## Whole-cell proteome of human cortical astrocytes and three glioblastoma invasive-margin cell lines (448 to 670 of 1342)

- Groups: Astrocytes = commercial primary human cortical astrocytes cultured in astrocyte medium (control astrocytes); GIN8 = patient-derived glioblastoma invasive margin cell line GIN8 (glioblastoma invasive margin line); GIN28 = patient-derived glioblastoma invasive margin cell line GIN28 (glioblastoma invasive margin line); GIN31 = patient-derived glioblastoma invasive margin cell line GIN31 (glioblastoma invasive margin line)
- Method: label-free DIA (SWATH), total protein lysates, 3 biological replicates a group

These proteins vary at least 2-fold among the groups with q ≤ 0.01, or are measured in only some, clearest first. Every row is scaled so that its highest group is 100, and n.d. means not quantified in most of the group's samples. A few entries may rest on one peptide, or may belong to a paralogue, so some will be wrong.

HTATIP2 (Protein HTATIP2): Astrocytes = n.d., GIN8 = 91, GIN28 = 100, GIN31 = 35; TSPO (Translocator protein): Astrocytes = 75, GIN8 = 59, GIN28 = 37, GIN31 = 100; ALKBH5 (RNA demethylase ALKBH5): Astrocytes = 27, GIN8 = 100, GIN28 = 76, GIN31 = 53; CCNK (Cyclin-K): Astrocytes = 29, GIN8 = 69, GIN28 = 50, GIN31 = 100; MYLK (Myosin light chain kinase, smooth muscle): Astrocytes = 69, GIN8 = 32, GIN28 = 100, GIN31 = 86; ABCF2 (ATP-binding cassette sub-family F member 2): Astrocytes = 32, GIN8 = 36, GIN28 = 45, GIN31 = 100; RFC5 (Replication factor C subunit 5): Astrocytes = 33, GIN8 = 100, GIN28 = 56, GIN31 = 61; TRIR (Telomerase RNA component interacting RNase): Astrocytes = 32, GIN8 = 100, GIN28 = 67, GIN31 = 89; PLEC (Plectin): Astrocytes = 100, GIN8 = 46, GIN28 = 45, GIN31 = 40; TMEM126B (Complex I assembly factor TMEM126B, mitochondrial): Astrocytes = 84, GIN8 = 51, GIN28 = 27, GIN31 = 100; ARMC8 (Armadillo repeat-containing protein 8): Astrocytes = 26, GIN8 = 49, GIN28 = 46, GIN31 = 100; SLC7A5 (Large neutral amino acids transporter small subunit 1): Astrocytes = 94, GIN8 = 30, GIN28 = 100, GIN31 = 22; ERI3 (ERI1 exoribonuclease 3): Astrocytes = 31, GIN8 = 63, GIN28 = 100, GIN31 = 52; CENPB (Major centromere autoantigen B): Astrocytes = 37, GIN8 = 99, GIN28 = 77, GIN31 = 100; MTA2 (Metastasis-associated protein MTA2): Astrocytes = 36, GIN8 = 100, GIN28 = 50, GIN31 = 73; MYEF2 (Myelin expression factor 2): Astrocytes = 82, GIN8 = 32, GIN28 = n.d., GIN31 = 100; ENO1 (Alpha-enolase): Astrocytes = 44, GIN8 = 37, GIN28 = 100, GIN31 = 58.
ADAM9 (Disintegrin and metalloproteinase domain-containing protein 9): Astrocytes = 99, GIN8 = 58, GIN28 = 34, GIN31 = 100; CGGBP1 (CGG triplet repeat-binding protein 1): Astrocytes = 35, GIN8 = 100, GIN28 = 69, GIN31 = 48; DPYSL3 (Dihydropyrimidinase-related protein 3): Astrocytes = 98, GIN8 = 100, GIN28 = 69, GIN31 = 37; CYP51A1 (Lanosterol 14-alpha demethylase): Astrocytes = 100, GIN8 = 46, GIN28 = 36, GIN31 = 66; ITM2C (Integral membrane protein 2C): Astrocytes = 54, GIN8 = 100, GIN28 = 25, GIN31 = n.d.; CD2BP2 (CD2 antigen cytoplasmic tail-binding protein 2): Astrocytes = 36, GIN8 = 100, GIN28 = 68, GIN31 = 97; HIP1 (Huntingtin-interacting protein 1): Astrocytes = n.d., GIN8 = 14, GIN28 = n.d., GIN31 = 100; PSMC2 (26S proteasome regulatory subunit 7): Astrocytes = 42, GIN8 = 68, GIN28 = 38, GIN31 = 100; PLA2G15 (Lysosomal phospholipase A and acyltransferase): Astrocytes = 100, GIN8 = 25, GIN28 = 39, GIN31 = 62; PI4KA (Phosphatidylinositol 4-kinase alpha): Astrocytes = n.d., GIN8 = 87, GIN28 = 27, GIN31 = 100; STC2 (Stanniocalcin-2): Astrocytes = n.d., GIN8 = 27, GIN28 = 100, GIN31 = n.d.; KIFC1 (Kinesin-like protein KIFC1): Astrocytes = n.d., GIN8 = 100, GIN28 = 34, GIN31 = 64; PALLD (Palladin): Astrocytes = 100, GIN8 = 36, GIN28 = 67, GIN31 = 92; YKT6 (Synaptobrevin homolog YKT6): Astrocytes = 62, GIN8 = 38, GIN28 = 31, GIN31 = 100; ITGB5 (Integrin beta-5): Astrocytes = 66, GIN8 = 40, GIN28 = 35, GIN31 = 100; ANXA2 (Annexin A2): Astrocytes = 100, GIN8 = 41, GIN28 = 41, GIN31 = 99; PARK7 (Parkinson disease protein 7): Astrocytes = 100, GIN8 = 41, GIN28 = 94, GIN31 = 64.
FAHD1 (Oxaloacetate tautomerase FAHD1, mitochondrial): Astrocytes = 100, GIN8 = 31, GIN28 = 60, GIN31 = 73; PDS5A (Sister chromatid cohesion protein PDS5 homolog A): Astrocytes = 39, GIN8 = 100, GIN28 = 70, GIN31 = 78; PRC1 (Protein regulator of cytokinesis 1): Astrocytes = 27, GIN8 = 74, GIN28 = 36, GIN31 = 100; PSMD2 (26S proteasome non-ATPase regulatory subunit 2): Astrocytes = 48, GIN8 = 72, GIN28 = 35, GIN31 = 100; NIPSNAP1 (Protein NipSnap homolog 1): Astrocytes = 100, GIN8 = 55, GIN28 = 56, GIN31 = 34; HACD3 (Very-long-chain (3R)-3-hydroxyacyl-CoA dehydratase 3): Astrocytes = 100, GIN8 = 54, GIN28 = 44, GIN31 = 40; PCYOX1L (Prenylcysteine oxidase 1-like): Astrocytes = 71, GIN8 = 76, GIN28 = 100, GIN31 = 35; EIF5A (Eukaryotic translation initiation factor 5A-1): Astrocytes = 31, GIN8 = 60, GIN28 = 100, GIN31 = 54; EHD2 (EH domain-containing protein 2): Astrocytes = 38, GIN8 = 35, GIN28 = 100, GIN31 = 85; TARS2 (Threonine--tRNA ligase, mitochondrial): Astrocytes = 82, GIN8 = 100, GIN28 = 36, GIN31 = 66; STRBP (Spermatid perinuclear RNA-binding protein): Astrocytes = 27, GIN8 = 100, GIN28 = 38, GIN31 = 41; CRIP2 (Cysteine-rich protein 2): Astrocytes = 37, GIN8 = 29, GIN28 = n.d., GIN31 = 100; ACTG1 (Actin, cytoplasmic 2): Astrocytes = 73, GIN8 = 55, GIN28 = 41, GIN31 = 100; ABCC4 (ATP-binding cassette sub-family C member 4): Astrocytes = 60, GIN8 = 59, GIN28 = 32, GIN31 = 100; SELENOH (Selenoprotein H): Astrocytes = 39, GIN8 = 39, GIN28 = 100, GIN31 = 45; ITGB6 (Integrin beta-6): Astrocytes = 92, GIN8 = 100, GIN28 = 38, GIN31 = 71; MET (Hepatocyte growth factor receptor): Astrocytes = n.d., GIN8 = 35, GIN28 = 33, GIN31 = 100.
DBN1 (Drebrin): Astrocytes = 100, GIN8 = 37, GIN28 = 46, GIN31 = 36; ATP6V0C (V-type proton ATPase 16 kDa proteolipid subunit c): Astrocytes = 100, GIN8 = 38, GIN28 = 36, GIN31 = 47; PON2 (Serum paraoxonase/arylesterase 2): Astrocytes = 100, GIN8 = 54, GIN28 = 41, GIN31 = 93; HMGA1 (High mobility group protein HMG-I/HMG-Y): Astrocytes = 100, GIN8 = 42, GIN28 = 40, GIN31 = 19; PSMC6 (26S proteasome regulatory subunit 10B): Astrocytes = 43, GIN8 = 62, GIN28 = 31, GIN31 = 100; PYGB (Glycogen phosphorylase, brain form): Astrocytes = 100, GIN8 = 44, GIN28 = 32, GIN31 = 52; FSTL1 (Follistatin-related protein 1): Astrocytes = 70, GIN8 = 34, GIN28 = 35, GIN31 = 100; KANK2 (KN motif and ankyrin repeat domain-containing protein 2): Astrocytes = n.d., GIN8 = 47, GIN28 = 26, GIN31 = 100; WFS1 (Wolframin): Astrocytes = 100, GIN8 = 42, GIN28 = 38, GIN31 = 49; SEMA7A (Semaphorin-7A): Astrocytes = 32, GIN8 = 38, GIN28 = 100, GIN31 = 69; LRWD1 (Leucine-rich repeat and WD repeat-containing protein 1): Astrocytes = 36, GIN8 = 100, GIN28 = 79, GIN31 = 40; CD55 (Complement decay-accelerating factor): Astrocytes = n.d., GIN8 = 27, GIN28 = n.d., GIN31 = 100; POFUT2 (GDP-fucose protein O-fucosyltransferase 2): Astrocytes = 37, GIN8 = 29, GIN28 = 47, GIN31 = 100; MPDU1 (Mannose-P-dolichol utilization defect 1 protein): Astrocytes = 100, GIN8 = 86, GIN28 = 89, GIN31 = 37; PLSCR1 (Phospholipid scramblase 1): Astrocytes = 25, GIN8 = 73, GIN28 = 44, GIN31 = 100; GSTP1 (Glutathione S-transferase P): Astrocytes = 100, GIN8 = 29, GIN28 = 45, GIN31 = 27; GPX4 (Phospholipid hydroperoxide glutathione peroxidase GPX4): Astrocytes = 35, GIN8 = 38, GIN28 = 56, GIN31 = 100.
C1orf174 (UPF0688 protein C1orf174): Astrocytes = 28, GIN8 = 64, GIN28 = 100, GIN31 = 99; ZNF800 (Zinc finger protein 800): Astrocytes = 53, GIN8 = 25, GIN28 = 54, GIN31 = 100; SPCS1 (Signal peptidase complex subunit 1): Astrocytes = 100, GIN8 = 47, GIN28 = 59, GIN31 = 26; TBRG4 (FAST kinase domain-containing protein 4): Astrocytes = 40, GIN8 = 61, GIN28 = 42, GIN31 = 100; RBM34 (RNA-binding protein 34): Astrocytes = 100, GIN8 = 61, GIN28 = 59, GIN31 = 30; KPNB1 (Importin subunit beta-1): Astrocytes = 41, GIN8 = 87, GIN28 = 73, GIN31 = 100; NUP50 (Nuclear pore complex protein Nup50): Astrocytes = n.d., GIN8 = 100, GIN28 = 44, GIN31 = 73; LPCAT1 (Lysophosphatidylcholine acyltransferase 1): Astrocytes = 100, GIN8 = 35, GIN28 = 78, GIN31 = 85; CHD4 (Chromodomain-helicase-DNA-binding protein 4): Astrocytes = 40, GIN8 = 100, GIN28 = 55, GIN31 = 84; PGK1 (Phosphoglycerate kinase 1): Astrocytes = 40, GIN8 = 52, GIN28 = 100, GIN31 = 48; TUBB2A (Tubulin beta-2A chain): Astrocytes = 100, GIN8 = 32, GIN28 = 44, GIN31 = 40; FLNA (Filamin-A): Astrocytes = 47, GIN8 = 60, GIN28 = 40, GIN31 = 100; DIAPH3 (Protein diaphanous homolog 3): Astrocytes = n.d., GIN8 = 20, GIN28 = n.d., GIN31 = 100; DNMT1 (DNA (cytosine-5)-methyltransferase 1): Astrocytes = 34, GIN8 = 100, GIN28 = 53, GIN31 = 60; BCAP29 (B-cell receptor-associated protein 29): Astrocytes = 52, GIN8 = 52, GIN28 = 34, GIN31 = 100; PRDX1 (Peroxiredoxin-1): Astrocytes = 100, GIN8 = 59, GIN28 = 97, GIN31 = 25; NUDT16L1 (Tudor-interacting repair regulator protein): Astrocytes = 100, GIN8 = 36, GIN28 = 79, GIN31 = 71.
EEF1A2 (Elongation factor 1-alpha 2): Astrocytes = 37, GIN8 = 69, GIN28 = 100, GIN31 = 91; NADK2 (NAD kinase 2, mitochondrial): Astrocytes = 31, GIN8 = 81, GIN28 = 100, GIN31 = 65; EIF1B/EIF1 (Eukaryotic translation initiation factor 1b): Astrocytes = 32, GIN8 = 70, GIN28 = 100, GIN31 = 67; MGAT2 (Alpha-1,6-mannosyl-glycoprotein 2-beta-N-acetylglucosaminyltransferase): Astrocytes = 100, GIN8 = 44, GIN28 = 81, GIN31 = 27; MTPAP (Poly(A) RNA polymerase, mitochondrial): Astrocytes = 90, GIN8 = 100, GIN28 = 79, GIN31 = 28; NBN (Nibrin): Astrocytes = 34, GIN8 = 100, GIN28 = 100, GIN31 = 98; COL4A2 (Collagen alpha-2(IV) chain): Astrocytes = 44, GIN8 = 23, GIN28 = n.d., GIN31 = 100; ANAPC7 (Anaphase-promoting complex subunit 7): Astrocytes = 23, GIN8 = 90, GIN28 = 34, GIN31 = 100; CCNB1 (G2/mitotic-specific cyclin-B1): Astrocytes = n.d., GIN8 = 100, GIN28 = 50, GIN31 = 26; SIPA1 (Signal-induced proliferation-associated protein 1): Astrocytes = 100, GIN8 = 41, GIN28 = 41, GIN31 = 32; CARS2 (Probable cysteine--tRNA ligase, mitochondrial): Astrocytes = 48, GIN8 = 100, GIN28 = 43, GIN31 = 89; GNPAT (Dihydroxyacetone phosphate acyltransferase): Astrocytes = 100, GIN8 = 87, GIN28 = 29, GIN31 = 59; SLC30A9 (Proton-coupled zinc antiporter SLC30A9, mitochondrial): Astrocytes = 36, GIN8 = 20, GIN28 = 55, GIN31 = 100; DCXR (L-xylulose reductase): Astrocytes = 100, GIN8 = 47, GIN28 = 67, GIN31 = 38; EHD1 (EH domain-containing protein 1): Astrocytes = 32, GIN8 = 48, GIN28 = 60, GIN31 = 100; GDAP1 (Ganglioside-induced differentiation-associated protein 1): Astrocytes = 29, GIN8 = 100, GIN28 = 82, GIN31 = 29; AKAP12 (A-kinase anchor protein 12): Astrocytes = 100, GIN8 = n.d., GIN28 = 24, GIN31 = n.d..
IRF2BPL (Probable E3 ubiquitin-protein ligase IRF2BPL): Astrocytes = n.d., GIN8 = 60, GIN28 = 21, GIN31 = 100; GHDC (GH3 domain-containing protein): Astrocytes = 33, GIN8 = 100, GIN28 = 55, GIN31 = 41; CDCA8 (Borealin): Astrocytes = 30, GIN8 = 87, GIN28 = 76, GIN31 = 100; CBX1 (Chromobox protein homolog 1): Astrocytes = 54, GIN8 = 100, GIN28 = 79, GIN31 = 31; SEPTIN10 (Septin-10): Astrocytes = n.d., GIN8 = 33, GIN28 = 36, GIN31 = 100; MT2A (Metallothionein-2): Astrocytes = 23, GIN8 = 37, GIN28 = 100, GIN31 = 48; CHAF1B (Chromatin assembly factor 1 subunit B): Astrocytes = 27, GIN8 = 83, GIN28 = 64, GIN31 = 100; CSTB (Cystatin-B): Astrocytes = 38, GIN8 = 53, GIN28 = 41, GIN31 = 100; LAMTOR2 (Ragulator complex protein LAMTOR2): Astrocytes = 100, GIN8 = 60, GIN28 = 45, GIN31 = 35; PBXIP1 (Pre-B-cell leukemia transcription factor-interacting protein 1): Astrocytes = 100, GIN8 = 70, GIN28 = 35, GIN31 = 40; FLOT1 (Flotillin-1): Astrocytes = 100, GIN8 = 95, GIN28 = 38, GIN31 = 79; HACD1 (Very-long-chain (3R)-3-hydroxyacyl-CoA dehydratase 1): Astrocytes = 53, GIN8 = 100, GIN28 = 64, GIN31 = 25; G6PC3 (Glucose-6-phosphatase 3): Astrocytes = 39, GIN8 = 43, GIN28 = 100, GIN31 = 25; TMEM106B (Transmembrane protein 106B): Astrocytes = 68, GIN8 = 65, GIN28 = 31, GIN31 = 100; MTHFD2 (Bifunctional methylenetetrahydrofolate dehydrogenase/cyclohydrolase, mitochondrial): Astrocytes = 45, GIN8 = 29, GIN28 = 100, GIN31 = n.d.; KPNA3 (Importin subunit alpha-4): Astrocytes = 38, GIN8 = 38, GIN28 = 46, GIN31 = 100; LASP1 (LIM and SH3 domain protein 1): Astrocytes = 36, GIN8 = 100, GIN28 = 69, GIN31 = 95.
CLIC4 (Chloride intracellular channel protein 4): Astrocytes = 42, GIN8 = 40, GIN28 = 43, GIN31 = 100; SH3PXD2B (SH3 and PX domain-containing protein 2B): Astrocytes = 83, GIN8 = 98, GIN28 = 100, GIN31 = 28; GAS6 (Growth arrest-specific protein 6): Astrocytes = n.d., GIN8 = 34, GIN28 = n.d., GIN31 = 100; SERPINH1 (Serpin H1): Astrocytes = 100, GIN8 = 36, GIN28 = 67, GIN31 = 35; CISD2 (CDGSH iron-sulfur domain-containing protein 2): Astrocytes = 71, GIN8 = 78, GIN28 = 100, GIN31 = 37; SUMO2 (Small ubiquitin-related modifier 2): Astrocytes = 40, GIN8 = 100, GIN28 = 85, GIN31 = 52; NPM3 (Nucleoplasmin-3): Astrocytes = 65, GIN8 = 64, GIN28 = 100, GIN31 = 32; CHCHD6 (MICOS complex subunit MIC25): Astrocytes = 100, GIN8 = 33, GIN28 = 38, GIN31 = 28; BDH1 (D-beta-hydroxybutyrate dehydrogenase, mitochondrial): Astrocytes = 84, GIN8 = 47, GIN28 = 38, GIN31 = 100; SRPRA (Signal recognition particle receptor subunit alpha): Astrocytes = 100, GIN8 = 43, GIN28 = 95, GIN31 = 40; CERS2 (Ceramide synthase 2): Astrocytes = 100, GIN8 = 75, GIN28 = 40, GIN31 = 64; PCCA (Propionyl-CoA carboxylase alpha chain, mitochondrial): Astrocytes = 81, GIN8 = 100, GIN28 = 55, GIN31 = 21; USO1 (General vesicular transport factor p115): Astrocytes = 58, GIN8 = 41, GIN28 = 100, GIN31 = 31; RIOX2 (Ribosomal oxygenase 2): Astrocytes = 29, GIN8 = 58, GIN28 = 100, GIN31 = 58; BMI1 (Polycomb complex protein BMI-1): Astrocytes = n.d., GIN8 = 100, GIN28 = 34, GIN31 = 48; GSTO1 (Glutathione S-transferase omega-1): Astrocytes = 100, GIN8 = 38, GIN28 = 60, GIN31 = 70; RER1 (Protein RER1): Astrocytes = 95, GIN8 = 41, GIN28 = 100, GIN31 = 59.
SGPP1 (Sphingosine-1-phosphate phosphatase 1): Astrocytes = 69, GIN8 = 40, GIN28 = 35, GIN31 = 100; PSMC3 (26S proteasome regulatory subunit 6A): Astrocytes = 44, GIN8 = 67, GIN28 = 39, GIN31 = 100; MPC2 (Mitochondrial pyruvate carrier 2): Astrocytes = 45, GIN8 = 58, GIN28 = 42, GIN31 = 100; SRSF11 (Serine/arginine-rich splicing factor 11): Astrocytes = 32, GIN8 = 100, GIN28 = 63, GIN31 = 62; DIDO1 (Death-inducer obliterator 1): Astrocytes = 38, GIN8 = 94, GIN28 = 53, GIN31 = 100; SEC11C (Signal peptidase complex catalytic subunit SEC11C): Astrocytes = 99, GIN8 = 100, GIN28 = 27, GIN31 = 74; RIF1 (Telomere-associated protein RIF1): Astrocytes = 37, GIN8 = 100, GIN28 = 57, GIN31 = 66; SERF2 (Small EDRK-rich factor 2): Astrocytes = 34, GIN8 = 100, GIN28 = 71, GIN31 = 90; VAPA (Vesicle-associated membrane protein-associated protein A): Astrocytes = 100, GIN8 = 92, GIN28 = 75, GIN31 = 38; PRR11 (Proline-rich protein 11): Astrocytes = n.d., GIN8 = 100, GIN28 = n.d., GIN31 = 33; KIF22 (Kinesin-like protein KIF22): Astrocytes = 32, GIN8 = 100, GIN28 = 60, GIN31 = 75; SEPTIN2 (Septin-2): Astrocytes = 29, GIN8 = 46, GIN28 = 39, GIN31 = 100; B4GALT7 (Beta-1,4-galactosyltransferase 7): Astrocytes = 100, GIN8 = 30, GIN28 = 86, GIN31 = 45; SAR1A (Small COPII coat GTPase SAR1A): Astrocytes = 100, GIN8 = 33, GIN28 = 70, GIN31 = 85; ECHS1 (Enoyl-CoA hydratase, mitochondrial): Astrocytes = 100, GIN8 = 87, GIN28 = 73, GIN31 = 41; PITRM1 (Presequence protease, mitochondrial): Astrocytes = 100, GIN8 = 75, GIN28 = 41, GIN31 = 46; PRKCSH (Glucosidase 2 subunit beta): Astrocytes = 53, GIN8 = 100, GIN28 = 39, GIN31 = 91.
NDRG1 (Protein NDRG1): Astrocytes = 28, GIN8 = 47, GIN28 = 100, GIN31 = n.d.; LPCAT3 (Lysophospholipid acyltransferase 5): Astrocytes = 100, GIN8 = 28, GIN28 = 61, GIN31 = 47; FAF2 (FAS-associated factor 2): Astrocytes = 100, GIN8 = 84, GIN28 = 84, GIN31 = 41; NABP1 (SOSS complex subunit B2): Astrocytes = n.d., GIN8 = 100, GIN28 = 26, GIN31 = n.d.; ZYX (Zyxin): Astrocytes = 100, GIN8 = 47, GIN28 = 33, GIN31 = 99; CCDC9B (Coiled-coil domain-containing protein 9B): Astrocytes = 75, GIN8 = 86, GIN28 = 35, GIN31 = 100; JUP (Junction plakoglobin): Astrocytes = 100, GIN8 = 31, GIN28 = n.d., GIN31 = 60; FADS1 (Acyl-CoA (8-3)-desaturase): Astrocytes = 100, GIN8 = 33, GIN28 = 52, GIN31 = 30; GPC6 (Glypican-6): Astrocytes = n.d., GIN8 = n.d., GIN28 = 24, GIN31 = 100; EBNA1BP2 (Probable rRNA-processing protein EBP2): Astrocytes = 64, GIN8 = 74, GIN28 = 100, GIN31 = 36; VCL (Vinculin): Astrocytes = 100, GIN8 = 40, GIN28 = 47, GIN31 = 57; EDF1 (Endothelial differentiation-related factor 1): Astrocytes = 26, GIN8 = 85, GIN28 = 100, GIN31 = 50; PLPP3 (Phospholipid phosphatase 3): Astrocytes = 40, GIN8 = n.d., GIN28 = 29, GIN31 = 100; NMNAT1 (Nicotinamide/nicotinic acid mononucleotide adenylyltransferase 1): Astrocytes = 44, GIN8 = 49, GIN28 = 100, GIN31 = 93; KPNA6 (Importin subunit alpha-7): Astrocytes = 41, GIN8 = 81, GIN28 = 63, GIN31 = 100; LAMP1 (Lysosome-associated membrane glycoprotein 1): Astrocytes = 100, GIN8 = 87, GIN28 = 37, GIN31 = 76; IVD (Isovaleryl-CoA dehydrogenase, mitochondrial): Astrocytes = 100, GIN8 = 82, GIN28 = 42, GIN31 = 79.
HCFC1 (Host cell factor 1): Astrocytes = 41, GIN8 = 100, GIN28 = 59, GIN31 = 99; DDX54 (ATP-dependent RNA helicase DDX54): Astrocytes = 58, GIN8 = 53, GIN28 = 100, GIN31 = 38; PSMC5 (26S proteasome regulatory subunit 8): Astrocytes = 42, GIN8 = 68, GIN28 = 39, GIN31 = 100; USP7 (Ubiquitin carboxyl-terminal hydrolase 7): Astrocytes = 36, GIN8 = 68, GIN28 = 51, GIN31 = 100; PSMB6 (Proteasome subunit beta type-6): Astrocytes = 57, GIN8 = 73, GIN28 = 36, GIN31 = 100; PPIC (Peptidyl-prolyl cis-trans isomerase C): Astrocytes = 32, GIN8 = 81, GIN28 = 100, GIN31 = 69; CYP20A1 (Cytochrome P450 20A1): Astrocytes = 100, GIN8 = 41, GIN28 = 58, GIN31 = 37; GFM1 (Elongation factor G, mitochondrial): Astrocytes = 39, GIN8 = 67, GIN28 = 69, GIN31 = 100; SLC35A4 (SLC35A4 upstream open reading frame protein): Astrocytes = 49, GIN8 = 63, GIN28 = 100, GIN31 = 33; ECE1 (Endothelin-converting enzyme 1): Astrocytes = 74, GIN8 = 100, GIN28 = 65, GIN31 = 31; BCL2L13 (Bcl-2-like protein 13): Astrocytes = 100, GIN8 = 97, GIN28 = 39, GIN31 = 26; ZBTB38 (Zinc finger and BTB domain-containing protein 38): Astrocytes = 25, GIN8 = 56, GIN28 = n.d., GIN31 = 100; NRP2 (Neuropilin-2): Astrocytes = 68, GIN8 = 34, GIN28 = 31, GIN31 = 100; RBM4B (RNA-binding protein 4B): Astrocytes = 93, GIN8 = 100, GIN28 = 94, GIN31 = 41; CSE1L (Exportin-2): Astrocytes = 43, GIN8 = 87, GIN28 = 65, GIN31 = 100; DDX39A (ATP-dependent RNA helicase DDX39A): Astrocytes = 34, GIN8 = 100, GIN28 = 59, GIN31 = 86; GBE1 (1,4-alpha-glucan-branching enzyme): Astrocytes = 79, GIN8 = 29, GIN28 = 61, GIN31 = 100.
ANXA4 (Annexin A4): Astrocytes = 100, GIN8 = 28, GIN28 = n.d., GIN31 = 58; DERL2 (Derlin-2): Astrocytes = 100, GIN8 = 63, GIN28 = 89, GIN31 = 37; SMDT1 (Essential MCU regulator, mitochondrial): Astrocytes = 100, GIN8 = 28, GIN28 = 38, GIN31 = 38; SRSF6 (Serine/arginine-rich splicing factor 6): Astrocytes = 42, GIN8 = 71, GIN28 = 100, GIN31 = 71; TAPBP (Tapasin): Astrocytes = 40, GIN8 = 100, GIN28 = 61, GIN31 = 46; SEPTIN6 (Septin-6): Astrocytes = n.d., GIN8 = 100, GIN28 = 29, GIN31 = n.d.; UAP1 (UDP-N-acetylhexosamine pyrophosphorylase): Astrocytes = 44, GIN8 = 32, GIN28 = n.d., GIN31 = 100; SLC30A1 (Proton-coupled zinc antiporter SLC30A1): Astrocytes = 32, GIN8 = 41, GIN28 = n.d., GIN31 = 100; RPLP2 (Large ribosomal subunit protein P2): Astrocytes = 87, GIN8 = 100, GIN28 = 96, GIN31 = 27; DDAH1 (N(G),N(G)-dimethylarginine dimethylaminohydrolase 1): Astrocytes = 80, GIN8 = 30, GIN28 = n.d., GIN31 = 100; CALU (Calumenin): Astrocytes = 61, GIN8 = 62, GIN28 = 40, GIN31 = 100; PLS3 (Plastin-3): Astrocytes = 60, GIN8 = 53, GIN28 = 34, GIN31 = 100; NCL (Nucleolin): Astrocytes = 51, GIN8 = 59, GIN28 = 100, GIN31 = 44; IMPDH2 (Inosine-5'-monophosphate dehydrogenase 2): Astrocytes = 48, GIN8 = 37, GIN28 = 100, GIN31 = 43; KDM2A (Lysine-specific demethylase 2A): Astrocytes = 37, GIN8 = 100, GIN28 = 88, GIN31 = 60; KHDRBS3 (KH domain-containing, RNA-binding, signal transduction-associated protein 3): Astrocytes = 46, GIN8 = 38, GIN28 = 48, GIN31 = 100; FNDC3B (Fibronectin type III domain-containing protein 3B): Astrocytes = 77, GIN8 = 42, GIN28 = 100, GIN31 = 51.
PSAP (Prosaposin): Astrocytes = 100, GIN8 = 37, GIN28 = 40, GIN31 = 35; COTL1 (Coactosin-like protein): Astrocytes = 100, GIN8 = 36, GIN28 = 77, GIN31 = 70; RARS2 (Probable arginine--tRNA ligase, mitochondrial): Astrocytes = 83, GIN8 = 74, GIN28 = 37, GIN31 = 100; TK2 (Thymidine kinase 2, mitochondrial): Astrocytes = 62, GIN8 = 41, GIN28 = 34, GIN31 = 100; PC (Pyruvate carboxylase, mitochondrial): Astrocytes = 74, GIN8 = 42, GIN28 = 73, GIN31 = 100; P3H4 (Endoplasmic reticulum protein SC65): Astrocytes = 100, GIN8 = 39, GIN28 = 63, GIN31 = 35; NT5DC3 (5'-nucleotidase domain-containing protein 3): Astrocytes = 51, GIN8 = 66, GIN28 = 41, GIN31 = 100; CDC23 (Cell division cycle protein 23 homolog): Astrocytes = 37, GIN8 = 100, GIN28 = 51, GIN31 = 68; LMNB2 (Lamin-B2): Astrocytes = 80, GIN8 = 41, GIN28 = 73, GIN31 = 100; PIN1 (Peptidyl-prolyl cis-trans isomerase NIMA-interacting 1): Astrocytes = 30, GIN8 = 55, GIN28 = 61, GIN31 = 100; ANO6 (Anoctamin-6): Astrocytes = 67, GIN8 = 43, GIN28 = 33, GIN31 = 100; PSMC1 (26S proteasome regulatory subunit 4): Astrocytes = 50, GIN8 = 73, GIN28 = 41, GIN31 = 100; CDC27 (Cell division cycle protein 27 homolog): Astrocytes = 38, GIN8 = 100, GIN28 = 51, GIN31 = 58; ENDOG (Endonuclease G, mitochondrial): Astrocytes = 100, GIN8 = 67, GIN28 = 93, GIN31 = 35; RHOA (Transforming protein RhoA): Astrocytes = 32, GIN8 = 67, GIN28 = 65, GIN31 = 100; ARL6IP5 (PRA1 family protein 3): Astrocytes = 100, GIN8 = 44, GIN28 = 51, GIN31 = 73; GSTZ1 (Maleylacetoacetate isomerase): Astrocytes = 33, GIN8 = 50, GIN28 = 100, GIN31 = 47.
RXRB (Retinoic acid receptor RXR-beta): Astrocytes = 36, GIN8 = 100, GIN28 = 91, GIN31 = 52; SPAST (Spastin): Astrocytes = 26, GIN8 = 100, GIN28 = 51, GIN31 = 69.